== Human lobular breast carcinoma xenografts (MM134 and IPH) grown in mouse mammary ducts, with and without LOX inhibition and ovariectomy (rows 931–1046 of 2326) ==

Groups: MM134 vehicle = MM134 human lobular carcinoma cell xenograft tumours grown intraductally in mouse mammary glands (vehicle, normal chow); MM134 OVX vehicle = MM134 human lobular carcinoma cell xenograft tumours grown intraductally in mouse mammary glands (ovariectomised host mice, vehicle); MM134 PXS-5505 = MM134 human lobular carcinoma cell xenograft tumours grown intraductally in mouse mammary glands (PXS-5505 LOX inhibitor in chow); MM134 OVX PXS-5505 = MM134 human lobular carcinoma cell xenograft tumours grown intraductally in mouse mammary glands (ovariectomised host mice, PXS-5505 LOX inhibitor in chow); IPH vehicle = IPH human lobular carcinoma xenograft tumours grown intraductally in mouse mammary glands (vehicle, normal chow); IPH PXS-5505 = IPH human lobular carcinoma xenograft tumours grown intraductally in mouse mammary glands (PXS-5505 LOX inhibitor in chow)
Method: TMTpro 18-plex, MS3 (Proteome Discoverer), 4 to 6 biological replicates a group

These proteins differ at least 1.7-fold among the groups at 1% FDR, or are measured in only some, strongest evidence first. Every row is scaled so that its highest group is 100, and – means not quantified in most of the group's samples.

TMEM30A Cell cycle control protein 50A [MM134 vehicle = 39, MM134 OVX vehicle = 32, MM134 PXS-5505 = 29, MM134 OVX PXS-5505 = 37, IPH vehicle = 98, IPH PXS-5505 = 100]
FKBP3 Peptidyl-prolyl cis-trans isomerase FKBP3 [MM134 vehicle = 84, MM134 OVX vehicle = 96, MM134 PXS-5505 = 100, MM134 OVX PXS-5505 = 89, IPH vehicle = 39, IPH PXS-5505 = 28]
GOLGA4 Golgin subfamily A member 4 [MM134 vehicle = 42, MM134 OVX vehicle = 41, MM134 PXS-5505 = 40, MM134 OVX PXS-5505 = 42, IPH vehicle = 100, IPH PXS-5505 = 98]
KPNA1 Importin subunit alpha-5 [MM134 vehicle = 41, MM134 OVX vehicle = 38, MM134 PXS-5505 = 34, MM134 OVX PXS-5505 = 32, IPH vehicle = 100, IPH PXS-5505 = 87]
C8b Complement component C8 beta chain from Mus musculus [MM134 vehicle = 37, MM134 OVX vehicle = 100, MM134 PXS-5505 = 41, MM134 OVX PXS-5505 = 76, IPH vehicle = 25, IPH PXS-5505 = 24]
TRAM1 Translocating chain-associated membrane protein 1 [MM134 vehicle = 34, MM134 OVX vehicle = 29, MM134 PXS-5505 = 29, MM134 OVX PXS-5505 = 21, IPH vehicle = 100, IPH PXS-5505 = 99]
SMARCC1 SWI/SNF complex subunit SMARCC1 [MM134 vehicle = 100, MM134 OVX vehicle = 59, MM134 PXS-5505 = 69, MM134 OVX PXS-5505 = 69, IPH vehicle = 31, IPH PXS-5505 = 29]
OTULIN Ubiquitin thioesterase otulin [MM134 vehicle = 43, MM134 OVX vehicle = 36, MM134 PXS-5505 = 40, MM134 OVX PXS-5505 = 37, IPH vehicle = 96, IPH PXS-5505 = 100]
MAGI1 Membrane-associated guanylate kinase, WW and PDZ domain-containing protein 1 [MM134 vehicle = 94, MM134 OVX vehicle = 92, MM134 PXS-5505 = 94, MM134 OVX PXS-5505 = 100, IPH vehicle = 49, IPH PXS-5505 = 45]
TUBA4A Tubulin alpha-4A chain [MM134 vehicle = 89, MM134 OVX vehicle = 100, MM134 PXS-5505 = 87, MM134 OVX PXS-5505 = 91, IPH vehicle = 39, IPH PXS-5505 = 39]
SRP9 Signal recognition particle 9 kDa protein [MM134 vehicle = 100, MM134 OVX vehicle = 88, MM134 PXS-5505 = 78, MM134 OVX PXS-5505 = 91, IPH vehicle = 41, IPH PXS-5505 = 37]
PIGT GPI-anchor transamidase component PIGT [MM134 vehicle = 38, MM134 OVX vehicle = 33, MM134 PXS-5505 = 36, MM134 OVX PXS-5505 = 32, IPH vehicle = 100, IPH PXS-5505 = 95]
FYCO1 FYVE and coiled-coil domain-containing protein 1 [MM134 vehicle = 43, MM134 OVX vehicle = 43, MM134 PXS-5505 = 40, MM134 OVX PXS-5505 = 43, IPH vehicle = 100, IPH PXS-5505 = 86]
Gatm Glycine amidinotransferase, mitochondrial from Mus musculus [MM134 vehicle = 50, MM134 OVX vehicle = 39, MM134 PXS-5505 = 44, MM134 OVX PXS-5505 = 40, IPH vehicle = 100, IPH PXS-5505 = 87]
CTBP1 C-terminal-binding protein 1 [MM134 vehicle = 95, MM134 OVX vehicle = 100, MM134 PXS-5505 = 100, MM134 OVX PXS-5505 = 97, IPH vehicle = 43, IPH PXS-5505 = 40]
SDR39U1 Epimerase family protein SDR39U1 [MM134 vehicle = 100, MM134 OVX vehicle = 78, MM134 PXS-5505 = 66, MM134 OVX PXS-5505 = 56, IPH vehicle = 31, IPH PXS-5505 = 29]
ENO2 Gamma-enolase [MM134 vehicle = 100, MM134 OVX vehicle = 95, MM134 PXS-5505 = 87, MM134 OVX PXS-5505 = 84, IPH vehicle = 32, IPH PXS-5505 = 35]
ISOC1 Isochorismatase domain-containing protein 1 [MM134 vehicle = 71, MM134 OVX vehicle = 95, MM134 PXS-5505 = 92, MM134 OVX PXS-5505 = 100, IPH vehicle = 41, IPH PXS-5505 = 39]
COX6B1 Cytochrome c oxidase subunit 6B1 [MM134 vehicle = 38, MM134 OVX vehicle = 33, MM134 PXS-5505 = 38, MM134 OVX PXS-5505 = 43, IPH vehicle = 88, IPH PXS-5505 = 100]
KNOP1 Lysine-rich nucleolar protein 1 [MM134 vehicle = 64, MM134 OVX vehicle = 42, MM134 PXS-5505 = 48, MM134 OVX PXS-5505 = 38, IPH vehicle = 97, IPH PXS-5505 = 100]
APPL2 DCC-interacting protein 13-beta [MM134 vehicle = 31, MM134 OVX vehicle = 30, MM134 PXS-5505 = 31, MM134 OVX PXS-5505 = 32, IPH vehicle = 95, IPH PXS-5505 = 100]
GSK3B Glycogen synthase kinase-3 beta [MM134 vehicle = 42, MM134 OVX vehicle = 35, MM134 PXS-5505 = 34, MM134 OVX PXS-5505 = 35, IPH vehicle = 100, IPH PXS-5505 = 91]
GGT7 Glutathione hydrolase 7 [MM134 vehicle = 100, MM134 OVX vehicle = 99, MM134 PXS-5505 = 78, MM134 OVX PXS-5505 = 86, IPH vehicle = 42, IPH PXS-5505 = 39]
ARPP19 cAMP-regulated phosphoprotein 19 [MM134 vehicle = 99, MM134 OVX vehicle = 91, MM134 PXS-5505 = 100, MM134 OVX PXS-5505 = 100, IPH vehicle = 41, IPH PXS-5505 = 39]
H1-3 Histone H1.3 [MM134 vehicle = 100, MM134 OVX vehicle = 39, MM134 PXS-5505 = 50, MM134 OVX PXS-5505 = 44, IPH vehicle = 24, IPH PXS-5505 = 28]
PXN Paxillin [MM134 vehicle = 30, MM134 OVX vehicle = 25, MM134 PXS-5505 = 26, MM134 OVX PXS-5505 = 23, IPH vehicle = 86, IPH PXS-5505 = 100]
TARS2 Threonine--tRNA ligase, mitochondrial [MM134 vehicle = 39, MM134 OVX vehicle = 41, MM134 PXS-5505 = 43, MM134 OVX PXS-5505 = 40, IPH vehicle = 100, IPH PXS-5505 = 87]
RFX3 Transcription factor RFX3 [MM134 vehicle = 100, MM134 OVX vehicle = 81, MM134 PXS-5505 = 74, MM134 OVX PXS-5505 = 74, IPH vehicle = 29, IPH PXS-5505 = 30]
NFYC Nuclear transcription factor Y subunit gamma [MM134 vehicle = 100, MM134 OVX vehicle = 79, MM134 PXS-5505 = 85, MM134 OVX PXS-5505 = 82, IPH vehicle = 41, IPH PXS-5505 = 40]
LGALS1 Galectin-1 [MM134 vehicle = 100, MM134 OVX vehicle = 72, MM134 PXS-5505 = 73, MM134 OVX PXS-5505 = 73, IPH vehicle = 44, IPH PXS-5505 = 40]
Cox14 Cytochrome c oxidase assembly protein COX14 from Mus musculus [MM134 vehicle = 48, MM134 OVX vehicle = 38, MM134 PXS-5505 = 44, MM134 OVX PXS-5505 = 42, IPH vehicle = 100, IPH PXS-5505 = 94]
RHPN2 Rhophilin-2 [MM134 vehicle = 22, MM134 OVX vehicle = 36, MM134 PXS-5505 = 23, MM134 OVX PXS-5505 = 30, IPH vehicle = 100, IPH PXS-5505 = 90]
KDM1B Lysine-specific histone demethylase 2 [MM134 vehicle = 100, MM134 OVX vehicle = 68, MM134 PXS-5505 = 72, MM134 OVX PXS-5505 = 64, IPH vehicle = 25, IPH PXS-5505 = 24]
LAMP1 Lysosome-associated membrane glycoprotein 1 [MM134 vehicle = 37, MM134 OVX vehicle = 35, MM134 PXS-5505 = 33, MM134 OVX PXS-5505 = 38, IPH vehicle = 100, IPH PXS-5505 = 92]
ME3 NADP-dependent malic enzyme, mitochondrial [MM134 vehicle = 76, MM134 OVX vehicle = 100, MM134 PXS-5505 = 100, MM134 OVX PXS-5505 = 85, IPH vehicle = 26, IPH PXS-5505 = 36]
BORCS5 BLOC-1-related complex subunit 5 [MM134 vehicle = 87, MM134 OVX vehicle = 100, MM134 PXS-5505 = 87, MM134 OVX PXS-5505 = 98, IPH vehicle = 45, IPH PXS-5505 = 45]
FKBP9 Peptidyl-prolyl cis-trans isomerase FKBP9 [MM134 vehicle = 58, MM134 OVX vehicle = 40, MM134 PXS-5505 = 59, MM134 OVX PXS-5505 = 37, IPH vehicle = 100, IPH PXS-5505 = 100]
RHOB Rho-related GTP-binding protein RhoB [MM134 vehicle = 100, MM134 OVX vehicle = 68, MM134 PXS-5505 = 70, MM134 OVX PXS-5505 = 76, IPH vehicle = 27, IPH PXS-5505 = 27]
HDHD2 Haloacid dehalogenase-like hydrolase domain-containing protein 2 [MM134 vehicle = 89, MM134 OVX vehicle = 100, MM134 PXS-5505 = 76, MM134 OVX PXS-5505 = 90, IPH vehicle = 40, IPH PXS-5505 = 43]
PDXK Pyridoxal kinase [MM134 vehicle = 73, MM134 OVX vehicle = 94, MM134 PXS-5505 = 75, MM134 OVX PXS-5505 = 100, IPH vehicle = 46, IPH PXS-5505 = 35]
COPA Coatomer subunit alpha [MM134 vehicle = 37, MM134 OVX vehicle = 38, MM134 PXS-5505 = 41, MM134 OVX PXS-5505 = 36, IPH vehicle = 100, IPH PXS-5505 = 91]
DCTPP1 dCTP pyrophosphatase 1 [MM134 vehicle = 77, MM134 OVX vehicle = 37, MM134 PXS-5505 = 57, MM134 OVX PXS-5505 = 38, IPH vehicle = 100, IPH PXS-5505 = 90]
Alkbh5 RNA demethylase ALKBH5 from Mus musculus [MM134 vehicle = 100, MM134 OVX vehicle = 90, MM134 PXS-5505 = 86, MM134 OVX PXS-5505 = 84, IPH vehicle = 27, IPH PXS-5505 = 26]
GOLGA5 Golgin subfamily A member 5 [MM134 vehicle = 39, MM134 OVX vehicle = 29, MM134 PXS-5505 = 32, MM134 OVX PXS-5505 = 34, IPH vehicle = 100, IPH PXS-5505 = 92]
UBL4A Ubiquitin-like protein 4A [MM134 vehicle = 54, MM134 OVX vehicle = 42, MM134 PXS-5505 = 40, MM134 OVX PXS-5505 = 46, IPH vehicle = 100, IPH PXS-5505 = 92]
GSTM3 Glutathione S-transferase Mu 3 [MM134 vehicle = 94, MM134 OVX vehicle = 100, MM134 PXS-5505 = 78, MM134 OVX PXS-5505 = 92, IPH vehicle = 45, IPH PXS-5505 = 40]
PRAF2 PRA1 family protein 2 [MM134 vehicle = 100, MM134 OVX vehicle = 69, MM134 PXS-5505 = 58, MM134 OVX PXS-5505 = 64, IPH vehicle = 26, IPH PXS-5505 = 27]
AP3S1 AP-3 complex subunit sigma-1 [MM134 vehicle = 40, MM134 OVX vehicle = 43, MM134 PXS-5505 = 42, MM134 OVX PXS-5505 = 48, IPH vehicle = 100, IPH PXS-5505 = 100]
MRPL30 Large ribosomal subunit protein uL30m [MM134 vehicle = 100, MM134 OVX vehicle = 72, MM134 PXS-5505 = 72, MM134 OVX PXS-5505 = 63, IPH vehicle = 34, IPH PXS-5505 = 25]
CDV3 Protein CDV3 homolog [MM134 vehicle = 99, MM134 OVX vehicle = 68, MM134 PXS-5505 = 100, MM134 OVX PXS-5505 = 74, IPH vehicle = 39, IPH PXS-5505 = 41]
GLCE D-glucuronyl C5-epimerase [MM134 vehicle = 46, MM134 OVX vehicle = 37, MM134 PXS-5505 = 37, MM134 OVX PXS-5505 = 40, IPH vehicle = 100, IPH PXS-5505 = 98]
PSMD10 26S proteasome non-ATPase regulatory subunit 10 [MM134 vehicle = 100, MM134 OVX vehicle = 92, MM134 PXS-5505 = 89, MM134 OVX PXS-5505 = 90, IPH vehicle = 52, IPH PXS-5505 = 48]
FAM8A1 Protein FAM8A1 [MM134 vehicle = 38, MM134 OVX vehicle = 29, MM134 PXS-5505 = 37, MM134 OVX PXS-5505 = 28, IPH vehicle = 100, IPH PXS-5505 = 77]
PARN Poly(A)-specific ribonuclease PARN [MM134 vehicle = 41, MM134 OVX vehicle = 33, MM134 PXS-5505 = 36, MM134 OVX PXS-5505 = 35, IPH vehicle = 100, IPH PXS-5505 = 82]
MISP Mitotic interactor and substrate of PLK1 [MM134 vehicle = 38, MM134 OVX vehicle = 40, MM134 PXS-5505 = 41, MM134 OVX PXS-5505 = 33, IPH vehicle = 100, IPH PXS-5505 = 99]
ADSS2 Adenylosuccinate synthetase isozyme 2 [MM134 vehicle = 45, MM134 OVX vehicle = 35, MM134 PXS-5505 = 39, MM134 OVX PXS-5505 = 39, IPH vehicle = 100, IPH PXS-5505 = 91]
Crip1 Cysteine-rich protein 1 from Mus musculus [MM134 vehicle = 91, MM134 OVX vehicle = 97, MM134 PXS-5505 = 100, MM134 OVX PXS-5505 = 98, IPH vehicle = 33, IPH PXS-5505 = 35]
Abhd5 1-acylglycerol-3-phosphate O-acyltransferase ABHD5 from Mus musculus [MM134 vehicle = 54, MM134 OVX vehicle = 100, MM134 PXS-5505 = 66, MM134 OVX PXS-5505 = 98, IPH vehicle = 32, IPH PXS-5505 = 28]
BPNT2 Golgi-resident adenosine 3',5'-bisphosphate 3'-phosphatase [MM134 vehicle = 44, MM134 OVX vehicle = 49, MM134 PXS-5505 = 42, MM134 OVX PXS-5505 = 41, IPH vehicle = 100, IPH PXS-5505 = 79]
SEPTIN6 Septin-6 [MM134 vehicle = 77, MM134 OVX vehicle = 99, MM134 PXS-5505 = 72, MM134 OVX PXS-5505 = 100, IPH vehicle = 41, IPH PXS-5505 = 34]
ERP44 Endoplasmic reticulum resident protein 44 [MM134 vehicle = 39, MM134 OVX vehicle = 35, MM134 PXS-5505 = 35, MM134 OVX PXS-5505 = 39, IPH vehicle = 100, IPH PXS-5505 = 78]
IGFBP2 Insulin-like growth factor-binding protein 2 [MM134 vehicle = 35, MM134 OVX vehicle = 33, MM134 PXS-5505 = 33, MM134 OVX PXS-5505 = 26, IPH vehicle = 100, IPH PXS-5505 = 73]
NUP50 Nuclear pore complex protein Nup50 [MM134 vehicle = 100, MM134 OVX vehicle = 61, MM134 PXS-5505 = 68, MM134 OVX PXS-5505 = 62, IPH vehicle = 29, IPH PXS-5505 = 26]
SYP Synaptophysin [MM134 vehicle = 98, MM134 OVX vehicle = 100, MM134 PXS-5505 = 76, MM134 OVX PXS-5505 = 92, IPH vehicle = 48, IPH PXS-5505 = 46]
SEC11C Signal peptidase complex catalytic subunit SEC11C [MM134 vehicle = 35, MM134 OVX vehicle = 30, MM134 PXS-5505 = 46, MM134 OVX PXS-5505 = 37, IPH vehicle = 98, IPH PXS-5505 = 100]
EXOC6B Exocyst complex component 6B [MM134 vehicle = 32, MM134 OVX vehicle = 46, MM134 PXS-5505 = 38, MM134 OVX PXS-5505 = 40, IPH vehicle = 100, IPH PXS-5505 = 93]
SNIP1 Smad nuclear-interacting protein 1 [MM134 vehicle = 97, MM134 OVX vehicle = 87, MM134 PXS-5505 = 100, MM134 OVX PXS-5505 = 90, IPH vehicle = 47, IPH PXS-5505 = 43]
BRD4 Bromodomain-containing protein 4 [MM134 vehicle = 100, MM134 OVX vehicle = 76, MM134 PXS-5505 = 80, MM134 OVX PXS-5505 = 86, IPH vehicle = 36, IPH PXS-5505 = 35]
SORT1 Sortilin [MM134 vehicle = 50, MM134 OVX vehicle = 32, MM134 PXS-5505 = 43, MM134 OVX PXS-5505 = 36, IPH vehicle = 100, IPH PXS-5505 = 82]
SLC25A22 Mitochondrial glutamate carrier 1 [MM134 vehicle = 79, MM134 OVX vehicle = 100, MM134 PXS-5505 = 91, MM134 OVX PXS-5505 = 91, IPH vehicle = 31, IPH PXS-5505 = 39]
CORO1B Coronin-1B [MM134 vehicle = 80, MM134 OVX vehicle = 92, MM134 PXS-5505 = 83, MM134 OVX PXS-5505 = 100, IPH vehicle = 37, IPH PXS-5505 = 33]
Inpp5d Phosphatidylinositol 3,4,5-trisphosphate 5-phosphatase 1 from Mus musculus [MM134 vehicle = 45, MM134 OVX vehicle = 47, MM134 PXS-5505 = 45, MM134 OVX PXS-5505 = 40, IPH vehicle = 95, IPH PXS-5505 = 100]
KYAT1 Kynurenine--oxoglutarate transaminase 1 [MM134 vehicle = 96, MM134 OVX vehicle = 98, MM134 PXS-5505 = 91, MM134 OVX PXS-5505 = 100, IPH vehicle = 42, IPH PXS-5505 = 43]
B3GNT2 N-acetyllactosaminide beta-1,3-N-acetylglucosaminyltransferase 2 [MM134 vehicle = 44, MM134 OVX vehicle = 40, MM134 PXS-5505 = 40, MM134 OVX PXS-5505 = 43, IPH vehicle = 100, IPH PXS-5505 = 81]
EVPL Envoplakin [MM134 vehicle = 38, MM134 OVX vehicle = 54, MM134 PXS-5505 = 37, MM134 OVX PXS-5505 = 48, IPH vehicle = 97, IPH PXS-5505 = 100]
GSTO1 Glutathione S-transferase omega-1 [MM134 vehicle = 100, MM134 OVX vehicle = 78, MM134 PXS-5505 = 90, MM134 OVX PXS-5505 = 81, IPH vehicle = 42, IPH PXS-5505 = 42]
AHCY Adenosylhomocysteinase [MM134 vehicle = 54, MM134 OVX vehicle = 48, MM134 PXS-5505 = 50, MM134 OVX PXS-5505 = 48, IPH vehicle = 100, IPH PXS-5505 = 91]
EYA3 Protein phosphatase EYA3 [MM134 vehicle = 100, MM134 OVX vehicle = 61, MM134 PXS-5505 = 73, MM134 OVX PXS-5505 = 61, IPH vehicle = 32, IPH PXS-5505 = 32]
CCDC86 Coiled-coil domain-containing protein 86 [MM134 vehicle = 100, MM134 OVX vehicle = 99, MM134 PXS-5505 = 81, MM134 OVX PXS-5505 = 86, IPH vehicle = 43, IPH PXS-5505 = 40]
TXN Thioredoxin [MM134 vehicle = 100, MM134 OVX vehicle = 75, MM134 PXS-5505 = 82, MM134 OVX PXS-5505 = 77, IPH vehicle = 42, IPH PXS-5505 = 47]
SPEN Msx2-interacting protein [MM134 vehicle = 100, MM134 OVX vehicle = 75, MM134 PXS-5505 = 75, MM134 OVX PXS-5505 = 70, IPH vehicle = 43, IPH PXS-5505 = 42]
ASAP3 Arf-GAP with SH3 domain, ANK repeat and PH domain-containing protein 3 [MM134 vehicle = 42, MM134 OVX vehicle = 39, MM134 PXS-5505 = 37, MM134 OVX PXS-5505 = 33, IPH vehicle = 100, IPH PXS-5505 = 98]
Gins2 DNA replication complex GINS protein PSF2 from Mus musculus [MM134 vehicle = 100, MM134 OVX vehicle = 29, MM134 PXS-5505 = 79, MM134 OVX PXS-5505 = 35, IPH vehicle = 75, IPH PXS-5505 = 85]
ACSS1 Acetyl-coenzyme A synthetase 2-like, mitochondrial [MM134 vehicle = 42, MM134 OVX vehicle = 45, MM134 PXS-5505 = 37, MM134 OVX PXS-5505 = 40, IPH vehicle = 100, IPH PXS-5505 = 89]
CCDC32 Coiled-coil domain-containing protein 32 [MM134 vehicle = 100, MM134 OVX vehicle = 98, MM134 PXS-5505 = 94, MM134 OVX PXS-5505 = 94, IPH vehicle = 51, IPH PXS-5505 = 36]
MIER1 Mesoderm induction early response protein 1 [MM134 vehicle = 94, MM134 OVX vehicle = 100, MM134 PXS-5505 = 87, MM134 OVX PXS-5505 = 95, IPH vehicle = 48, IPH PXS-5505 = 47]
ARMCX3 Armadillo repeat-containing X-linked protein 3 [MM134 vehicle = 27, MM134 OVX vehicle = 30, MM134 PXS-5505 = 31, MM134 OVX PXS-5505 = 29, IPH vehicle = 83, IPH PXS-5505 = 100]
VDAC2 Non-selective voltage-gated ion channel VDAC2 [MM134 vehicle = 100, MM134 OVX vehicle = 90, MM134 PXS-5505 = 81, MM134 OVX PXS-5505 = 84, IPH vehicle = 42, IPH PXS-5505 = 33]
GMPPA Mannose-1-phosphate guanylyltransferase regulatory subunit alpha [MM134 vehicle = 46, MM134 OVX vehicle = 38, MM134 PXS-5505 = 39, MM134 OVX PXS-5505 = 34, IPH vehicle = 100, IPH PXS-5505 = 86]
GPAA1 GPI-anchor transamidase component GPAA1 [MM134 vehicle = 36, MM134 OVX vehicle = 36, MM134 PXS-5505 = 32, MM134 OVX PXS-5505 = 31, IPH vehicle = 100, IPH PXS-5505 = 100]
Myef2 Myelin expression factor 2 from Mus musculus [MM134 vehicle = 100, MM134 OVX vehicle = 74, MM134 PXS-5505 = 76, MM134 OVX PXS-5505 = 69, IPH vehicle = 37, IPH PXS-5505 = 35]
ARMCX2 Armadillo repeat-containing X-linked protein 2 [MM134 vehicle = 82, MM134 OVX vehicle = 100, MM134 PXS-5505 = 86, MM134 OVX PXS-5505 = 91, IPH vehicle = 31, IPH PXS-5505 = 36]
DNAJC9 DnaJ homolog subfamily C member 9 [MM134 vehicle = 100, MM134 OVX vehicle = 60, MM134 PXS-5505 = 89, MM134 OVX PXS-5505 = 71, IPH vehicle = 38, IPH PXS-5505 = 37]
HEATR3 HEAT repeat-containing protein 3 [MM134 vehicle = 40, MM134 OVX vehicle = 30, MM134 PXS-5505 = 33, MM134 OVX PXS-5505 = 31, IPH vehicle = 100, IPH PXS-5505 = 86]
PTDSS1 Phosphatidylserine synthase 1 [MM134 vehicle = 26, MM134 OVX vehicle = 22, MM134 PXS-5505 = 23, MM134 OVX PXS-5505 = 22, IPH vehicle = 75, IPH PXS-5505 = 100]
ARHGEF18 Rho guanine nucleotide exchange factor 18 [MM134 vehicle = 41, MM134 OVX vehicle = 40, MM134 PXS-5505 = 40, MM134 OVX PXS-5505 = 36, IPH vehicle = 100, IPH PXS-5505 = 90]
NCDN Neurochondrin [MM134 vehicle = 82, MM134 OVX vehicle = 100, MM134 PXS-5505 = 73, MM134 OVX PXS-5505 = 87, IPH vehicle = 34, IPH PXS-5505 = 34]
CNOT3 CCR4-NOT transcription complex subunit 3 [MM134 vehicle = 51, MM134 OVX vehicle = 37, MM134 PXS-5505 = 41, MM134 OVX PXS-5505 = 37, IPH vehicle = 100, IPH PXS-5505 = 89]
CNPY2 Protein canopy homolog 2 [MM134 vehicle = 46, MM134 OVX vehicle = 39, MM134 PXS-5505 = 37, MM134 OVX PXS-5505 = 42, IPH vehicle = 94, IPH PXS-5505 = 100]
CEACAM5 Cell adhesion molecule CEACAM5 [MM134 vehicle = 28, MM134 OVX vehicle = 33, MM134 PXS-5505 = 35, MM134 OVX PXS-5505 = 37, IPH vehicle = 100, IPH PXS-5505 = 90]
GPD2 Glycerol-3-phosphate dehydrogenase, mitochondrial [MM134 vehicle = 40, MM134 OVX vehicle = 35, MM134 PXS-5505 = 37, MM134 OVX PXS-5505 = 33, IPH vehicle = 100, IPH PXS-5505 = 79]
IMPDH2 Inosine-5'-monophosphate dehydrogenase 2 [MM134 vehicle = 84, MM134 OVX vehicle = 79, MM134 PXS-5505 = 100, MM134 OVX PXS-5505 = 90, IPH vehicle = 42, IPH PXS-5505 = 37]
Golm1 Golgi membrane protein 1 from Mus musculus [MM134 vehicle = 53, MM134 OVX vehicle = 29, MM134 PXS-5505 = 40, MM134 OVX PXS-5505 = 31, IPH vehicle = 100, IPH PXS-5505 = 87]
GPR89B Golgi pH regulator B [MM134 vehicle = 32, MM134 OVX vehicle = 30, MM134 PXS-5505 = 36, MM134 OVX PXS-5505 = 24, IPH vehicle = 100, IPH PXS-5505 = 90]
TARS1 Threonine--tRNA ligase 1, cytoplasmic [MM134 vehicle = 50, MM134 OVX vehicle = 39, MM134 PXS-5505 = 43, MM134 OVX PXS-5505 = 38, IPH vehicle = 100, IPH PXS-5505 = 85]
SFT2D3 Vesicle transport protein SFT2C [MM134 vehicle = 36, MM134 OVX vehicle = 41, MM134 PXS-5505 = 42, MM134 OVX PXS-5505 = 40, IPH vehicle = 90, IPH PXS-5505 = 100]
GALNT7 N-acetylgalactosaminyltransferase 7 [MM134 vehicle = 50, MM134 OVX vehicle = 38, MM134 PXS-5505 = 41, MM134 OVX PXS-5505 = 35, IPH vehicle = 100, IPH PXS-5505 = 100]
MYO1E Unconventional myosin-Ie [MM134 vehicle = 66, MM134 OVX vehicle = 44, MM134 PXS-5505 = 52, MM134 OVX PXS-5505 = 38, IPH vehicle = 91, IPH PXS-5505 = 100]
MANF Mesencephalic astrocyte-derived neurotrophic factor [MM134 vehicle = 59, MM134 OVX vehicle = 38, MM134 PXS-5505 = 40, MM134 OVX PXS-5505 = 37, IPH vehicle = 100, IPH PXS-5505 = 93]
TRPS1 Zinc finger transcription factor Trps1 [MM134 vehicle = 100, MM134 OVX vehicle = 93, MM134 PXS-5505 = 83, MM134 OVX PXS-5505 = 79, IPH vehicle = 30, IPH PXS-5505 = 30]
TUSC1 Tumor suppressor candidate gene 1 protein [MM134 vehicle = 100, MM134 OVX vehicle = 74, MM134 PXS-5505 = 76, MM134 OVX PXS-5505 = 69, IPH vehicle = 41, IPH PXS-5505 = 36]
VARS1 Valine--tRNA ligase [MM134 vehicle = 41, MM134 OVX vehicle = 38, MM134 PXS-5505 = 35, MM134 OVX PXS-5505 = 34, IPH vehicle = 91, IPH PXS-5505 = 100]
STIM1 Stromal interaction molecule 1 [MM134 vehicle = 100, MM134 OVX vehicle = 94, MM134 PXS-5505 = 76, MM134 OVX PXS-5505 = 66, IPH vehicle = 30, IPH PXS-5505 = 28]
SNAP29 Synaptosomal-associated protein 29 [MM134 vehicle = 97, MM134 OVX vehicle = 93, MM134 PXS-5505 = 80, MM134 OVX PXS-5505 = 100, IPH vehicle = 33, IPH PXS-5505 = 41]
TRA2B Transformer-2 protein homolog beta [MM134 vehicle = 97, MM134 OVX vehicle = 87, MM134 PXS-5505 = 100, MM134 OVX PXS-5505 = 76, IPH vehicle = 43, IPH PXS-5505 = 42]
GRK2 Beta-adrenergic receptor kinase 1 [MM134 vehicle = 90, MM134 OVX vehicle = 89, MM134 PXS-5505 = 100, MM134 OVX PXS-5505 = 95, IPH vehicle = 42, IPH PXS-5505 = 39]